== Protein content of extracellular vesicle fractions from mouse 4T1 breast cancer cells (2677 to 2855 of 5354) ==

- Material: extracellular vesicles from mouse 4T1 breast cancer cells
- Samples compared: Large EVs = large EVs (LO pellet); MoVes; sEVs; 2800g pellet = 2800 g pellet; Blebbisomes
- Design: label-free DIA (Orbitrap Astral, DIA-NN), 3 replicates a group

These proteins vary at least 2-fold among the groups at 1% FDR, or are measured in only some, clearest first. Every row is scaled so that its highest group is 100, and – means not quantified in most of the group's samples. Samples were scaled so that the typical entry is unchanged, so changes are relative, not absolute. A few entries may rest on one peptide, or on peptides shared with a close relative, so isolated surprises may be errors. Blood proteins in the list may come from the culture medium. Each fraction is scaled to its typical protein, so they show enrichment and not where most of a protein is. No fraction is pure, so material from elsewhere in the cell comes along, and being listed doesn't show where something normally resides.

gene	Large EVs	MoVes	sEVs	2800g pellet	Blebbisomes
Slc25a38	7	100	–	–	89
Ampd2	100	24	41	75	72
Tmem126b	13	37	–	67	100
Dlg3	33	68	100	20	39
Bhmt	8	–	100	–	–
Csnk1e	35	22	100	20	40
Hscb	14	100	–	49	60
Scap	14	100	9	13	55
Rab9a	55	36	100	25	37
Cand2	92	9	100	38	50
Cldn7	27	100	99	29	39
Pcdhb6	12	–	100	–	–
Ranbp1	100	27	43	49	81
Meak7	100	41	61	94	21
Nemp1	14	100	23	44	35
Dop1b	58	19	65	100	20
Thbs4	9	–	100	14	–
Trappc3	67	23	41	80	100
Sec16a	100	–	74	99	28
Rigi	100	13	50	58	23
Scin	77	38	25	100	44
Srp68	100	7	63	40	76
Elob	100	27	52	52	76
Psmb1	62	41	65	100	28
Ppl	100	26	31	68	55
Ctdnep1	50	73	20	100	93
Exoc3	100	14	46	75	71
Alg2	72	47	12	100	90
Dkc1	45	23	100	97	21
Il10rb	89	24	90	100	31
Slc25a23	16	78	–	58	100
Ndfip2	20	68	100	21	61
Lamtor1	51	19	41	100	41
Morf4l2	23	–	19	15	100
Serpina6	10	18	100	13	–
Vamp8	38	26	49	100	24
Ptges3	67	25	100	26	48
Dync1li2	100	8	39	90	41
Gatc	–	100	–	7	71
Ube3a	97	8	100	70	44
Usp47	100	28	84	26	94
F13a1	11	–	100	13	–
Cyp39a1	27	–	10	100	–
Apex1	100	24	94	74	44
Adam9	40	100	30	76	29
Niban2	100	32	44	59	66
Thoc6	45	–	100	40	15
Tor4a	13	100	34	14	46
Srm	95	25	100	57	93
Rab35	34	23	100	28	25
Rap1a	68	10	100	34	52
Plekha2	100	16	74	15	74
Ide	67	100	35	71	39
Gosr2	41	–	12	100	10
Ints1	26	58	100	16	27
Nup54	52	23	23	100	49
Chga	6	–	100	–	–
Fscn1	52	100	46	31	36
Cd151	35	93	100	29	25
Rap1gds1	100	24	52	73	88
Aip	100	22	72	49	84
Rpl22l1	66	–	26	100	8
Ctps2	100	23	72	90	48
Plscr1	32	66	100	25	37
Q0VG49	10	83	–	23	100
Cttn	53	54	35	27	100
Ddx19a	100	24	86	31	98
Pxn	37	–	100	18	44
Mfsd5	20	100	18	46	67
Msn	59	100	38	36	51
Vamp7	24	61	100	20	38
Tmem143	16	86	–	100	61
Lrrn4cl	20	44	100	27	16
Hmgb1	39	16	100	54	34
Nfkb2	94	36	68	22	100
Nectin1	20	100	56	29	61
Tars1	94	29	69	100	66
Lcat	39	–	100	13	–
Gspt1	100	19	81	40	65
Tbcb	55	100	82	15	51
Cops8	100	15	65	95	43
Pfdn6	100	14	28	77	56
Stxbp1	38	25	100	25	35
Slfn9	68	–	100	11	69
Mtatp6	11	100	–	92	65
Skic8	57	10	51	100	17
Pip4k2c	48	74	100	21	84
Lrig1	27	100	55	30	31
Efhd2	47	58	24	35	100
Stam2	50	22	100	32	37
Eif3j1	69	26	22	100	69
Tspan1	11	–	100	8	–
Pkp2	48	34	100	26	67
Bckdha	17	35	–	37	100
Galc	39	100	28	83	53
Flii	100	19	63	67	66
Masp1	11	45	100	11	10
Stx4	61	34	100	56	22
Ppp1cb	100	25	70	33	77
Bnip2	68	35	18	45	100
Itfg1	46	50	20	100	43
Exosc2	99	17	100	88	35
Klc1	100	17	63	60	81
Fbxl20	89	13	70	100	34
Fkbp3	100	32	44	100	59
Pip4k2a	42	35	100	14	83
Hgsnat	27	100	48	51	41
Lrfn4	18	100	24	55	35
Ube2d3	68	32	72	19	100
Itpripl1	31	100	9	41	45
Srp19	49	–	16	100	21
Cd14	86	48	100	86	27
Paox	54	100	38	39	27
Lipt1	17	71	–	30	100
Arpc1b	56	38	26	50	100
Krtcap3	7	–	100	–	–
Nlrx1	24	91	–	100	81
G3bp2	100	18	49	84	63
Cnot9	100	8	62	57	91
Pigq	13	72	–	30	100
Actl6a	60	20	100	45	47
Mettl15	12	61	–	22	100
Oasl2	100	–	25	58	19
Rfc1	17	100	31	23	14
Stx2	34	36	100	35	17
Gstm1	82	91	42	100	16
Cbx5	31	–	100	23	11
Llgl2	64	79	100	24	61
Alg8	28	100	–	87	91
Taldo1	100	32	31	78	48
Nek9	92	20	100	42	48
Dnajb2	38	37	100	15	39
Gjb3	18	100	93	17	58
Slc31a2	15	20	64	30	100
Amfr	19	56	–	25	100
Atxn2	100	14	88	54	53
Atp6v1b2	74	28	51	100	71
Lgals3	64	100	46	46	34
Bcl2l11	37	–	–	100	6
Srrt	71	–	100	43	30
Ap1g1	100	56	28	100	80
Baiap2l1	42	25	100	29	24
Gsk3b	70	19	100	26	53
Lasp1	95	29	55	53	100
Lyrm4	13	30	–	36	100
Chmp3	25	26	100	10	16
Basp1	63	100	72	41	31
Rap1b	57	31	100	35	44
Ppef2	100	16	69	18	59
Mob1b	34	58	100	23	59
Ifit1	100	–	49	11	14
Grb2	39	46	100	26	30
Pacsin2	52	49	100	36	31
Pgap2	13	100	17	63	31
Mtrf1l	9	100	–	17	80
Myo7a	56	100	16	72	58
Larp1	64	10	36	100	63
S100a14	100	30	52	64	14
Ccdc127	19	8	–	100	72
Vapa	81	27	26	100	48
Cuta	20	100	21	21	26
Ufl1	100	14	30	49	62
Ptp4a1	49	57	100	19	77
Fuca2	25	100	27	51	56
Rock1	100	27	40	89	43
Aldh7a1	51	100	22	64	59
Slc25a29	–	71	–	13	100
Bax	45	24	22	100	83
Smarca5	39	–	100	25	48
Tyms	49	100	91	16	81
Itprip	12	37	–	26	100
Tmem179b	15	76	100	43	40
Cwc27	100	39	53	14	3
Gng2	29	44	100	41	21
Stx6	67	26	92	100	45
Cdh1	32	50	100	45	30
Ppp3ca	88	30	35	100	71
Gcdh	23	32	–	56	100
Hhip	8	–	100	8	38